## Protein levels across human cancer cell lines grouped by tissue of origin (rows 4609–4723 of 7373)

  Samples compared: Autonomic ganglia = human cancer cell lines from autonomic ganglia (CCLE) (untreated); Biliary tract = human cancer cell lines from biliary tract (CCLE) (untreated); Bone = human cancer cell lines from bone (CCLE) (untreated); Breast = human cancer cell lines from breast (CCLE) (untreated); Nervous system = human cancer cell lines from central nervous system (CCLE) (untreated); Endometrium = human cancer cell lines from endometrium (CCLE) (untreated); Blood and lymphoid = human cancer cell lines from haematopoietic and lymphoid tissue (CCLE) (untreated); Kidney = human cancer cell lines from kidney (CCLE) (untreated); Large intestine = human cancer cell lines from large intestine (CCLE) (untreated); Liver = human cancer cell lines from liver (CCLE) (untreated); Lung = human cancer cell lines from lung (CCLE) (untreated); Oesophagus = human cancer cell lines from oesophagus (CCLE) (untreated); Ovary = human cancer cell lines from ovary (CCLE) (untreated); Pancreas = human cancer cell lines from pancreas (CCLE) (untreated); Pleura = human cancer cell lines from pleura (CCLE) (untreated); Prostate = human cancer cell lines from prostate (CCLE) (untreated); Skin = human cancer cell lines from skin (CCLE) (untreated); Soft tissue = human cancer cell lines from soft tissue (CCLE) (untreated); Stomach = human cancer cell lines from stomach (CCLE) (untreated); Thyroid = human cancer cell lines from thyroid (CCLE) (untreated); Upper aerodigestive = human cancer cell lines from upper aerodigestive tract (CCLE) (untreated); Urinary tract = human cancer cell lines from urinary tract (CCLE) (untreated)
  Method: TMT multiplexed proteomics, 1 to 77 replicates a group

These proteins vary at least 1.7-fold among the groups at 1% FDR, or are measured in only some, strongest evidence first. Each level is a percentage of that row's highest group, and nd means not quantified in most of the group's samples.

| gene | protein | Autonomic ganglia | Biliary tract | Bone | Breast | Nervous system | Endometrium | Blood and lymphoid | Kidney | Large intestine | Liver | Lung | Oesophagus | Ovary | Pancreas | Pleura | Prostate | Skin | Soft tissue | Stomach | Thyroid | Upper aerodigestive | Urinary tract |
| --- | --- | --- | --- | --- | --- | --- | --- | --- | --- | --- | --- | --- | --- | --- | --- | --- | --- | --- | --- | --- | --- | --- | --- |
| NNT | NAD(P) transhydrogenase, mitochondrial | 29 | 100 | 38 | 42 | 54 | 24 | 47 | 53 | 49 | 37 | 55 | 39 | 38 | 48 | 51 | 24 | 62 | 27 | 39 | 35 | 41 | 39 |
| DENND5B | DENN domain-containing protein 5B | nd | nd | 34 | nd | 44 | 58 | 34 | 54 | nd | 46 | nd | nd | nd | nd | 100 | 28 | 50 | 51 | 26 | 76 | nd | nd |
| WDR18 | WD repeat-containing protein 18 | 40 | 100 | 67 | 59 | 61 | 93 | 51 | 51 | 59 | 81 | 69 | 83 | 78 | 56 | 85 | 57 | 57 | 82 | 63 | 89 | 83 | 59 |
| NME1 | Nucleoside diphosphate kinase A | nd | 35 | 49 | 41 | 44 | 44 | 100 | 48 | 64 | 43 | 48 | 38 | 40 | 42 | 29 | 96 | 65 | 62 | 35 | 36 | 31 | 33 |
| UBASH3B | Ubiquitin-associated and SH3 domain-containing protein B | 25 | 47 | 23 | 41 | 42 | 47 | 69 | 100 | 33 | 40 | 41 | 37 | 33 | 46 | 99 | 18 | 61 | 20 | 33 | 95 | 33 | 55 |
| LGALSL | Galectin-related protein | 96 | 42 | 39 | 59 | 28 | 64 | 55 | 39 | 62 | 68 | 51 | 46 | 57 | 34 | 61 | 100 | 56 | 52 | 86 | 24 | 47 | 36 |
| GOLGA7B | Golgin subfamily A member 7B | 49 | 59 | 85 | 61 | 70 | 67 | 31 | 70 | 65 | 57 | 56 | 79 | 56 | 71 | 66 | 36 | 54 | 63 | 50 | 70 | 100 | 65 |
| MFF | Mitochondrial fission factor | 69 | 73 | 67 | 66 | 100 | 71 | 51 | 80 | 64 | 75 | 82 | 68 | 86 | 79 | 71 | 85 | 84 | 68 | 66 | 83 | 90 | 76 |
| RAD51 | DNA repair protein RAD51 homolog 1 | 72 | nd | 74 | 82 | 57 | 62 | 100 | 49 | 64 | 55 | 58 | 72 | 59 | 52 | 40 | 56 | 61 | 54 | 59 | 33 | 90 | 69 |
| CEP112 | Centrosomal protein of 112 kDa | 100 | nd | 76 | nd | 47 | 60 | 27 | 58 | 24 | 33 | 39 | 24 | 34 | 38 | 38 | 33 | nd | 85 | 24 | 34 | nd | 29 |
| LTN1 | E3 ubiquitin-protein ligase listerin | 67 | 61 | 52 | 69 | 71 | 33 | 73 | 94 | 58 | 69 | 62 | 51 | 60 | 63 | 97 | 73 | 73 | 69 | 60 | 100 | 53 | 57 |
| OPLAH | 5-oxoprolinase | 30 | 50 | 90 | 54 | 37 | 37 | 47 | 62 | 75 | 65 | 50 | 59 | 62 | 56 | 43 | 90 | 34 | 34 | 100 | 38 | 51 | 39 |
| CD320 | CD320 antigen | 56 | 19 | 73 | 45 | 60 | 79 | 44 | 39 | 51 | 50 | 55 | 54 | 56 | 43 | 24 | 100 | 68 | 52 | 48 | 29 | 34 | 56 |
| LARP1B | La-related protein 1B | 100 | nd | 53 | 64 | 32 | 57 | 96 | 77 | 75 | 54 | 63 | 48 | 61 | 55 | 80 | 53 | 46 | 75 | 75 | 35 | 33 | 40 |
| DPCD | Protein DPCD | 100 | nd | 36 | 42 | 39 | 54 | 36 | 57 | 44 | 34 | 48 | 38 | 43 | 33 | 33 | 38 | 38 | 67 | 41 | 50 | 28 | 31 |
| POLM | DNA-directed DNA/RNA polymerase mu | nd | nd | 60 | nd | 82 | 60 | 100 | 86 | nd | 63 | nd | 77 | 66 | 72 | 54 | 60 | 85 | 37 | 75 | 53 | nd | 56 |
| RAB10 | Ras-related protein Rab-10 | 41 | 100 | 58 | 56 | 73 | 56 | 43 | 87 | 60 | 63 | 61 | 58 | 61 | 67 | 82 | 59 | 51 | 55 | 70 | 64 | 73 | 51 |
| USP8 | Ubiquitin carboxyl-terminal hydrolase 8 | 70 | 43 | 43 | 67 | 71 | 49 | 84 | 88 | 75 | 61 | 63 | 60 | 54 | 54 | 72 | 46 | 72 | 48 | 74 | 100 | 51 | 50 |
| COX16 | Cytochrome c oxidase assembly protein COX16 homolog, mitochondrial | nd | 30 | 81 | 49 | 54 | 62 | 30 | 37 | 52 | 40 | 53 | 54 | 52 | 59 | nd | 98 | 51 | 52 | 40 | nd | 100 | 53 |
| MCFD2 | Multiple coagulation factor deficiency protein 2 | 59 | 32 | 49 | 39 | 31 | 24 | 100 | 48 | 52 | 39 | 47 | 31 | 35 | 59 | 63 | 40 | 43 | 39 | 43 | 41 | 34 | 42 |
| MRPL54 | Large ribosomal subunit protein mL54 | 88 | 64 | 72 | 65 | 43 | 69 | 100 | 57 | 74 | 73 | 71 | 77 | 74 | 80 | 51 | 75 | 65 | 54 | 61 | 36 | 68 | 65 |
| TAOK1 | Serine/threonine-protein kinase TAO1 | 42 | 94 | 71 | 64 | 83 | 70 | 39 | 75 | 53 | 61 | 59 | 62 | 51 | 62 | 93 | 69 | 65 | 63 | 60 | 100 | 53 | 60 |
| MMUT | Methylmalonyl-CoA mutase, mitochondrial | 60 | 82 | 100 | 58 | 73 | 73 | 40 | 52 | 61 | 76 | 66 | 57 | 69 | 57 | 45 | 80 | 51 | 71 | 50 | 66 | 62 | 53 |
| WIPF2 | WAS/WASL-interacting protein family member 2 | 60 | 51 | 53 | 73 | 74 | 73 | 42 | 100 | 81 | 66 | 65 | 57 | 65 | 76 | 53 | 65 | 53 | 60 | 68 | 59 | 58 | 67 |
| ABRAXAS2 | BRISC complex subunit Abraxas 2 | 68 | 60 | 58 | 71 | 59 | 51 | 100 | 98 | 78 | 70 | 66 | 51 | 59 | 61 | 84 | 52 | 67 | 80 | 71 | 73 | 54 | 62 |
| SF3A1 | Splicing factor 3A subunit 1 | 85 | 70 | 100 | 60 | 58 | 96 | 68 | 52 | 60 | 69 | 71 | 88 | 68 | 77 | 48 | 68 | 59 | 66 | 56 | 44 | 74 | 84 |
| SUMO1 | Small ubiquitin-related modifier 1 | 100 | 87 | 73 | 55 | 51 | 85 | 63 | 53 | 64 | 75 | 71 | 95 | 82 | 94 | 56 | 87 | 59 | 82 | 53 | 43 | 75 | 62 |
| PPIE | Peptidyl-prolyl cis-trans isomerase E | 87 | 59 | 80 | 70 | 56 | 75 | 100 | 54 | 67 | 62 | 68 | 84 | 61 | 67 | 40 | 90 | 57 | 50 | 59 | 51 | 69 | 63 |
| SPRYD7 | SPRY domain-containing protein 7 | 55 | 87 | 53 | 83 | 82 | 82 | 49 | 86 | 73 | 72 | 75 | 79 | 75 | 75 | 69 | 100 | 83 | 72 | 78 | 65 | 91 | 75 |
| REPS2 | RalBP1-associated Eps domain-containing protein 2 | 39 | 53 | 19 | 72 | 24 | 53 | 27 | 31 | 59 | 31 | 38 | 41 | 38 | 54 | 40 | 100 | 30 | 32 | 63 | 34 | 43 | 48 |
| KANSL1 | KAT8 regulatory NSL complex subunit 1 | 93 | 52 | 100 | 58 | 53 | 83 | 70 | 56 | 61 | 63 | 60 | 71 | 62 | 64 | 47 | 59 | 54 | 62 | 54 | 42 | 68 | 76 |
| CLASP2 | CLIP-associating protein 2 | 38 | 61 | 57 | 63 | 66 | 60 | 100 | 64 | 67 | 60 | 62 | 68 | 57 | 49 | 66 | 82 | 78 | 75 | 74 | 74 | 56 | 64 |
| E2F5 | Transcription factor E2F5 | 90 | 74 | 68 | 43 | 39 | 75 | 76 | nd | 100 | nd | 58 | 45 | 84 | 46 | 31 | 53 | nd | 46 | 86 | 22 | 49 | 51 |
| NAA15 | N-alpha-acetyltransferase 15, NatA auxiliary subunit | 71 | 51 | 60 | 67 | 62 | 48 | 94 | 85 | 71 | 57 | 66 | 53 | 64 | 50 | 100 | 55 | 66 | 71 | 80 | 92 | 44 | 57 |
| FHIP2A | FHF complex subunit HOOK interacting protein 2A | 41 | 75 | 36 | 61 | 55 | 44 | 70 | 100 | 60 | 56 | 53 | 47 | 49 | 49 | 89 | 48 | 67 | 50 | 59 | 72 | 41 | 55 |
| SFPQ | Splicing factor, proline- and glutamine-rich | 78 | 43 | 100 | 58 | 49 | 90 | 80 | 47 | 53 | 62 | 63 | 77 | 63 | 60 | 45 | 68 | 58 | 66 | 52 | 38 | 67 | 73 |
| ARRB2 | Beta-arrestin-2 | 45 | 99 | 71 | 62 | 45 | 56 | 100 | 43 | 73 | 63 | 60 | 43 | 57 | 61 | 48 | 56 | 54 | 51 | 65 | 77 | 46 | 61 |
| DSTYK | Dual serine/threonine and tyrosine protein kinase | nd | nd | 55 | 76 | 77 | 65 | 60 | 71 | 58 | 58 | 62 | 50 | 58 | 59 | 79 | 66 | 97 | 66 | 60 | 100 | 59 | 46 |
| IBA57 | Iron-sulfur cluster assembly factor IBA57, mitochondrial | 41 | 100 | 58 | 54 | 39 | 54 | 35 | 39 | 58 | 59 | 46 | 61 | 59 | 52 | 38 | 48 | 42 | 55 | 60 | 37 | 59 | 39 |
| DERL2 | Derlin-2 | 31 | 100 | 89 | 63 | 77 | 65 | 40 | 59 | 44 | 73 | 66 | 65 | 64 | 56 | 63 | 39 | 64 | 55 | 43 | 88 | 80 | 48 |
| ATG16L1 | Autophagy-related protein 16-1 | 67 | 48 | 59 | 63 | 62 | 55 | 42 | 65 | 62 | 56 | 55 | 45 | 50 | 48 | 69 | 37 | 53 | 69 | 57 | 100 | 42 | 46 |
| USP38 | Ubiquitin carboxyl-terminal hydrolase 38 | nd | nd | 50 | 58 | 53 | nd | 100 | 58 | nd | nd | 56 | nd | 52 | nd | 31 | 66 | nd | 57 | nd | nd | 43 | nd |
| AP3B1 | AP-3 complex subunit beta-1 | 40 | 55 | 37 | 64 | 72 | 53 | 70 | 87 | 72 | 58 | 60 | 50 | 54 | 56 | 92 | 37 | 74 | 67 | 72 | 100 | 46 | 51 |
| GINS4 | DNA replication complex GINS protein SLD5 | 51 | 65 | 78 | 66 | 57 | 90 | 100 | 67 | 70 | 57 | 66 | 81 | 52 | 50 | 37 | 65 | 67 | 70 | 57 | 51 | 39 | 76 |
| REPIN1 | DNA-binding protein REPIN1 | 38 | 34 | 26 | 71 | 67 | 56 | 83 | 98 | 100 | 82 | 67 | 48 | 100 | 60 | 90 | 65 | 69 | 52 | 74 | 37 | 43 | 59 |
| TUT7 | Terminal uridylyltransferase 7 | 41 | 45 | 49 | 58 | 51 | 38 | 71 | 59 | 72 | 58 | 55 | 55 | 63 | 52 | 93 | 45 | 51 | 51 | 71 | 100 | 66 | 49 |
| CBX4 | E3 SUMO-protein ligase CBX4 | 71 | 62 | 100 | 63 | 54 | 69 | 72 | 42 | 59 | 63 | 64 | 75 | 51 | 63 | 39 | 56 | 77 | 58 | 72 | 32 | 77 | 46 |
| PSPC1 | Paraspeckle component 1 | 63 | 64 | 83 | 65 | 46 | 84 | 97 | 45 | 73 | 78 | 68 | 80 | 65 | 70 | 47 | 100 | 67 | 87 | 65 | 40 | 86 | 79 |
| WDR12 | Ribosome biogenesis protein WDR12 | 74 | 92 | 100 | 55 | 50 | 91 | 65 | 52 | 62 | 80 | 68 | 80 | 69 | 67 | 84 | 71 | 71 | 82 | 57 | 54 | 80 | 61 |
| TMLHE | Trimethyllysine dioxygenase, mitochondrial | nd | 87 | 100 | 76 | 71 | 88 | 46 | 61 | 88 | 100 | 61 | 58 | 84 | 92 | 92 | 33 | 61 | 87 | 80 | 41 | 88 | 65 |
| EEF1D | Elongation factor 1-delta | 65 | 39 | 73 | 67 | 56 | 52 | 100 | 78 | 56 | 61 | 58 | 68 | 62 | 61 | 61 | 64 | 61 | 56 | 65 | 68 | 56 | 58 |
| KLHDC4 | Kelch domain-containing protein 4 | 27 | 83 | 67 | 87 | 71 | 54 | 100 | 94 | 98 | 71 | 80 | 68 | 74 | 67 | 76 | 58 | 73 | 65 | 71 | 57 | 52 | 61 |
| SPEN | Msx2-interacting protein | 73 | 49 | 100 | 61 | 50 | 70 | 84 | 42 | 70 | 59 | 62 | 80 | 67 | 65 | 47 | 55 | 62 | 56 | 64 | 42 | 62 | 74 |
| NQO2 | Ribosyldihydronicotinamide dehydrogenase [quinone] | 92 | 38 | 67 | 51 | 46 | 31 | 53 | 100 | 50 | 52 | 56 | 23 | 37 | 33 | 56 | 46 | 71 | 56 | 56 | 34 | 28 | 29 |
| SLC39A8 | Metal cation symporter ZIP8 | 60 | nd | 35 | 33 | 45 | 37 | 54 | 43 | 33 | 36 | 37 | 25 | 44 | 31 | 100 | 52 | 33 | 17 | 24 | 36 | 31 | 51 |
| NXT1 | NTF2-related export protein 1 | 63 | 51 | 90 | 48 | 35 | 100 | 34 | 34 | 42 | 66 | 63 | 63 | 57 | 68 | 49 | 54 | 44 | 63 | 52 | 43 | 56 | 61 |
| LSM14B | Protein LSM14 homolog B | 66 | 54 | 100 | 80 | 47 | 69 | 92 | 62 | 78 | 63 | 61 | 70 | 50 | 65 | 49 | 65 | 63 | 66 | 64 | 36 | 61 | 78 |
| EEF2 | Elongation factor 2 | 62 | 57 | 47 | 63 | 62 | 49 | 92 | 86 | 65 | 59 | 59 | 55 | 49 | 47 | 82 | 57 | 80 | 100 | 74 | 78 | 49 | 55 |
| EMC3 | ER membrane protein complex subunit 3 | 50 | 73 | 55 | 81 | 81 | 62 | 44 | 56 | 52 | 64 | 69 | 65 | 71 | 64 | 55 | 58 | 68 | 62 | 61 | 100 | 75 | 74 |
| D2HGDH | D-2-hydroxyglutarate dehydrogenase, mitochondrial | 17 | 100 | 24 | 19 | 21 | 25 | 19 | 26 | 30 | 19 | 21 | 19 | 23 | 30 | 27 | 48 | 22 | 42 | 23 | 17 | 21 | 18 |
| RRM2 | Ribonucleoside-diphosphate reductase subunit M2 | 37 | 37 | 100 | 76 | 52 | 46 | 92 | 50 | 63 | 46 | 58 | 39 | 49 | 41 | 72 | 47 | 69 | 97 | 56 | 48 | 32 | 45 |
| MLH1 | DNA mismatch repair protein Mlh1 | 42 | 100 | 48 | 47 | 59 | 42 | 52 | 46 | 43 | 50 | 51 | 49 | 43 | 40 | 45 | 46 | 53 | 65 | 46 | 54 | 40 | 46 |
| RAD18 | E3 ubiquitin-protein ligase RAD18 | 55 | 34 | 83 | 68 | 52 | 79 | 69 | 33 | 58 | 49 | 60 | 86 | 53 | 41 | 43 | 100 | 62 | 67 | 51 | 33 | 42 | 49 |
| GEMIN6 | Gem-associated protein 6 | 75 | 42 | 44 | 55 | 48 | 56 | 100 | 60 | 54 | 62 | 60 | 61 | 45 | 51 | 52 | 56 | 63 | 59 | 56 | 38 | 53 | 64 |
| COPS8 | COP9 signalosome complex subunit 8 | 68 | 39 | 79 | 72 | 73 | 77 | 100 | 74 | 67 | 61 | 76 | 67 | 66 | 67 | 75 | 82 | 74 | 72 | 67 | 68 | 64 | 64 |
| PLA2G15 | Lysosomal phospholipase A and acyltransferase | 40 | 100 | 36 | 40 | 56 | 48 | 30 | 44 | 35 | 47 | 35 | 36 | 38 | 44 | 65 | 25 | 40 | 63 | 28 | 35 | 44 | 49 |
| FAM118B | Protein FAM118B | 49 | 35 | 71 | 59 | 68 | 87 | 88 | 65 | 92 | 88 | 69 | 49 | 74 | 58 | 83 | 67 | 90 | 100 | 65 | 58 | 51 | 67 |
| LCOR | Ligand-dependent corepressor | 64 | 61 | 72 | 60 | 59 | 75 | 83 | 45 | 70 | 78 | 73 | 87 | 77 | 84 | 46 | 70 | 51 | 53 | 93 | 39 | 73 | 100 |
| TARS3 | Threonine--tRNA ligase 2, cytoplasmic | 35 | 64 | 56 | 68 | 55 | 56 | 87 | 100 | 71 | 49 | 68 | 61 | 44 | 47 | 85 | 57 | 56 | 73 | 56 | 72 | 58 | 47 |
| PXMP4 | Peroxisomal membrane protein 4 | 39 | 56 | 41 | 94 | 72 | 50 | 31 | 40 | 55 | 79 | 57 | 49 | 59 | 72 | 100 | 28 | 60 | 56 | 50 | 63 | 64 | 78 |
| SBDS | Ribosome maturation protein SBDS | 45 | 44 | 38 | 58 | 58 | 41 | 43 | 100 | 70 | 53 | 55 | 39 | 53 | 57 | 90 | 57 | 68 | 67 | 70 | 94 | 37 | 40 |
| TGFBRAP1 | Transforming growth factor-beta receptor-associated protein 1 | 36 | 72 | 44 | 60 | 70 | 52 | 64 | 63 | 67 | 59 | 52 | 48 | 51 | 60 | 100 | 46 | 71 | 49 | 61 | 85 | 47 | 57 |
| UROD | Uroporphyrinogen decarboxylase | 82 | 47 | 51 | 53 | 69 | 42 | 76 | 83 | 49 | 52 | 61 | 43 | 56 | 47 | 100 | 61 | 65 | 74 | 50 | 74 | 38 | 57 |
| PI4KB | Phosphatidylinositol 4-kinase beta | 76 | 62 | 55 | 72 | 68 | 54 | 100 | 66 | 65 | 53 | 59 | 49 | 64 | 58 | 67 | 72 | 74 | 74 | 67 | 55 | 60 | 51 |
| TARS1 | Threonine--tRNA ligase 1, cytoplasmic | 35 | 44 | 29 | 61 | 45 | 39 | 65 | 72 | 58 | 48 | 58 | 48 | 46 | 46 | 99 | 46 | 49 | 37 | 66 | 100 | 41 | 49 |
| SORBS2 | Sorbin and SH3 domain-containing protein 2 | 17 | 18 | 18 | 29 | 100 | 33 | 19 | 44 | 50 | 61 | 27 | 26 | 42 | 30 | 17 | 55 | 73 | 58 | 21 | 39 | 31 | 17 |
| AP2A2 | AP-2 complex subunit alpha-2 | 40 | 78 | 51 | 49 | 69 | 59 | 38 | 73 | 53 | 58 | 53 | 43 | 64 | 58 | 60 | 58 | 53 | 67 | 55 | 100 | 50 | 46 |
| HNF1A | Hepatocyte nuclear factor 1-alpha | nd | nd | 31 | 18 | 21 | 32 | 25 | 41 | 51 | 100 | nd | nd | 25 | 44 | 23 | 32 | 21 | 27 | 28 | 18 | nd | 27 |
| GNB3 | Guanine nucleotide-binding protein G(I)/G(S)/G(T) subunit beta-3 | 91 | 88 | 86 | 66 | 100 | 86 | 49 | 86 | 55 | 79 | 68 | 86 | 91 | 87 | 64 | 71 | 64 | 75 | 62 | 76 | 78 | 77 |
| ZNHIT6 | Box C/D snoRNA protein 1 | 77 | 27 | 86 | 59 | 43 | 70 | 86 | 60 | 62 | 69 | 70 | 82 | 71 | 73 | 100 | 54 | 73 | 75 | 68 | 66 | 65 | 80 |
| VPS37A | Vacuolar protein sorting-associated protein 37A | 66 | 45 | 57 | 54 | 54 | 46 | 100 | 77 | 59 | 46 | 54 | 57 | 55 | 47 | 62 | 69 | 53 | 47 | 55 | 60 | 43 | 63 |
| NPM3 | Nucleoplasmin-3 | 100 | 42 | 47 | 36 | 33 | 74 | 58 | 49 | 50 | 61 | 54 | 56 | 59 | 52 | 56 | 53 | 48 | 61 | 44 | 27 | 56 | 41 |
| ZNF385A | Zinc finger protein 385A | nd | 47 | 55 | 58 | 34 | 40 | 64 | 45 | 41 | 30 | 44 | 100 | 43 | 37 | 48 | 45 | 38 | 45 | 37 | 42 | 99 | 47 |
| KCNN4 | Intermediate conductance calcium-activated potassium channel protein 4 | nd | 41 | 25 | 87 | 71 | 20 | 41 | 24 | 47 | 28 | 63 | 30 | 27 | 85 | nd | 41 | 100 | 27 | 55 | 78 | 31 | 68 |
| CIRBP | Cold-inducible RNA-binding protein | 52 | 31 | 100 | 53 | 44 | 39 | 62 | 25 | 40 | 38 | 37 | 52 | 44 | 50 | 24 | 56 | 44 | 43 | 38 | 36 | 44 | 45 |
| DHRS1 | Dehydrogenase/reductase SDR family member 1 | 62 | 100 | 37 | 52 | 38 | 44 | 23 | 28 | 35 | 41 | 42 | 49 | 44 | 42 | 35 | 52 | 32 | 40 | 38 | 71 | 84 | 45 |
| EZR | Ezrin | 38 | 37 | 62 | 74 | 56 | 84 | 80 | 94 | 78 | 53 | 61 | 54 | 100 | 89 | 50 | 63 | 51 | 44 | 94 | 86 | 63 | 65 |
| TEP1 | Telomerase protein component 1 | nd | nd | 31 | 32 | 40 | 31 | 32 | 51 | 46 | 27 | 42 | 46 | 43 | 63 | 100 | 20 | 53 | 42 | 58 | 55 | 48 | 41 |
| CCDC28B | Coiled-coil domain-containing protein 28B | 67 | nd | 64 | nd | 69 | 28 | 100 | nd | nd | nd | nd | nd | nd | 30 | 34 | nd | nd | 46 | nd | 13 | 24 | nd |
| PCNX3 | Pecanex-like protein 3 | nd | 77 | 58 | 73 | 76 | 78 | 43 | 57 | 63 | 62 | 61 | 76 | 64 | 79 | 100 | 77 | 69 | 65 | 68 | 52 | 83 | 75 |
| PDZK1IP1 | PDZK1-interacting protein 1 | nd | nd | nd | nd | nd | nd | nd | 100 | nd | nd | nd | nd | nd | nd | 16 | nd | nd | nd | nd | nd | nd | nd |
| CCDC22 | Coiled-coil domain-containing protein 22 | 61 | 41 | 53 | 55 | 68 | 57 | 59 | 78 | 49 | 52 | 56 | 41 | 59 | 48 | 70 | 52 | 68 | 42 | 56 | 100 | 40 | 51 |
| RFC4 | Replication factor C subunit 4 | 97 | 49 | 100 | 62 | 54 | 90 | 78 | 51 | 67 | 74 | 75 | 90 | 75 | 68 | 54 | 86 | 65 | 71 | 58 | 55 | 69 | 84 |
| SPIN2B | Spindlin-2B | 51 | 50 | 100 | nd | 41 | 40 | 61 | 21 | nd | nd | 53 | 42 | 53 | nd | 14 | 80 | nd | 47 | nd | 14 | nd | nd |
| TPM3 | Tropomyosin alpha-3 chain | 62 | 100 | 49 | 76 | 87 | 55 | 89 | 100 | 57 | 75 | 62 | 44 | 76 | 60 | 45 | 63 | 67 | 54 | 63 | 71 | 53 | 98 |
| NSD2 | Histone-lysine N-methyltransferase NSD2 | 85 | 34 | 100 | 47 | 55 | 64 | 65 | 39 | 44 | 50 | 60 | 63 | 70 | 52 | 37 | 56 | 44 | 60 | 44 | 59 | 46 | 78 |
| PABPC1 | Polyadenylate-binding protein | 97 | 49 | 91 | 75 | 65 | 74 | 100 | 68 | 74 | 75 | 80 | 74 | 70 | 78 | 86 | 90 | 71 | 73 | 74 | 65 | 75 | 77 |
| PBXIP1 | Pre-B-cell leukemia transcription factor-interacting protein 1 | 49 | 100 | 30 | 38 | 63 | 49 | 27 | 47 | 26 | 48 | 35 | 30 | 37 | 44 | 25 | 33 | 36 | 30 | 26 | 26 | 37 | 59 |
| VSTM2L | V-set and transmembrane domain-containing protein 2-like protein | nd | 60 | nd | nd | nd | nd | nd | 48 | nd | nd | 100 | nd | nd | nd | nd | nd | nd | nd | 34 | nd | nd | 82 |
| SGO1 | Shugoshin 1 | nd | nd | 76 | 76 | nd | 91 | 100 | 32 | 71 | 66 | 62 | nd | 69 | 53 | 24 | 67 | 53 | 61 | 83 | 39 | 53 | 55 |
| KLF12 | Krueppel-like factor 12 | 79 | nd | 69 | 42 | 37 | 22 | 100 | nd | 43 | 36 | 37 | nd | 45 | 41 | 24 | nd | nd | 44 | 80 | 32 | nd | 46 |
| GMEB2 | Glucocorticoid modulatory element-binding protein 2 | 64 | 47 | 100 | 73 | 54 | 84 | 95 | 56 | 74 | 67 | 64 | 90 | 72 | 73 | 39 | 68 | 64 | 61 | 74 | 48 | 91 | 73 |
| ORAI1 | Calcium release-activated calcium channel protein 1 | nd | 86 | 56 | 76 | 94 | 100 | 38 | 66 | 63 | 78 | 88 | 92 | 88 | 94 | 58 | 91 | 82 | 89 | 59 | 59 | 97 | 82 |
| CYFIP1 | Cytoplasmic FMR1-interacting protein 1 | 37 | 45 | 36 | 59 | 63 | 41 | 39 | 59 | 57 | 47 | 49 | 53 | 59 | 55 | 58 | 45 | 55 | 55 | 64 | 100 | 60 | 54 |
| TSEN54 | tRNA-splicing endonuclease subunit Sen54 | 65 | 47 | 63 | 80 | 65 | 72 | 100 | 54 | 79 | 73 | 74 | 75 | 70 | 67 | 71 | 91 | 66 | 79 | 66 | 73 | 47 | 77 |
| METTL13 | eEF1A lysine and N-terminal methyltransferase | 76 | 65 | 75 | 83 | 58 | 57 | 100 | 83 | 87 | 64 | 66 | 51 | 61 | 64 | 86 | 71 | 81 | 74 | 69 | 72 | 55 | 54 |
| ARHGAP11A | Rho GTPase-activating protein 11A | 84 | 43 | 100 | 65 | 74 | 94 | 99 | 53 | 77 | 63 | 71 | 80 | 60 | 76 | 28 | 63 | 68 | 70 | 64 | 43 | 77 | 76 |
| BCAS2 | Pre-mRNA-splicing factor SPF27 | 73 | 66 | 100 | 64 | 65 | 86 | 80 | 46 | 58 | 67 | 75 | 96 | 73 | 80 | 40 | 72 | 54 | 53 | 52 | 56 | 81 | 81 |
| ITFG1 | T-cell immunomodulatory protein | 62 | 58 | 65 | 73 | 86 | 84 | 41 | 42 | 66 | 57 | 61 | 59 | 64 | 73 | 100 | 91 | 52 | 62 | 58 | 62 | 59 | 59 |
| MTHFR | Methylenetetrahydrofolate reductase (NADPH) | 37 | nd | 43 | 46 | 38 | 31 | 100 | 57 | 50 | 47 | 46 | 40 | 34 | 54 | 100 | 44 | 43 | 70 | 61 | 47 | 38 | 42 |
| PRKCE | Protein kinase C epsilon type | 100 | nd | 72 | 50 | 87 | 44 | 70 | 89 | 55 | 59 | 47 | 38 | 57 | 53 | 85 | 53 | 72 | 69 | 49 | 81 | 46 | 44 |
| NRIP1 | Nuclear receptor-interacting protein 1 | 17 | 91 | 41 | 70 | 34 | 73 | 55 | 60 | 53 | 81 | 47 | 60 | 59 | 84 | 87 | nd | 45 | 20 | 58 | 62 | 100 | nd |
| RAE1 | mRNA export factor RAE1 | 74 | 41 | 79 | 58 | 53 | 72 | 100 | 53 | 67 | 61 | 61 | 81 | 57 | 61 | 41 | 69 | 58 | 50 | 61 | 43 | 71 | 63 |
| C4A | Complement C4-A | 100 | 35 | 57 | 26 | 38 | 21 | 26 | 24 | 19 | 32 | 24 | 23 | 24 | 22 | 45 | 25 | 30 | 39 | 39 | 47 | 26 | 22 |
| CDYL | Chromodomain Y-like protein | 32 | 71 | 72 | 57 | 48 | 74 | 49 | 39 | 43 | 46 | 54 | 75 | 66 | 47 | 40 | 41 | 49 | 55 | 49 | 100 | 81 | 68 |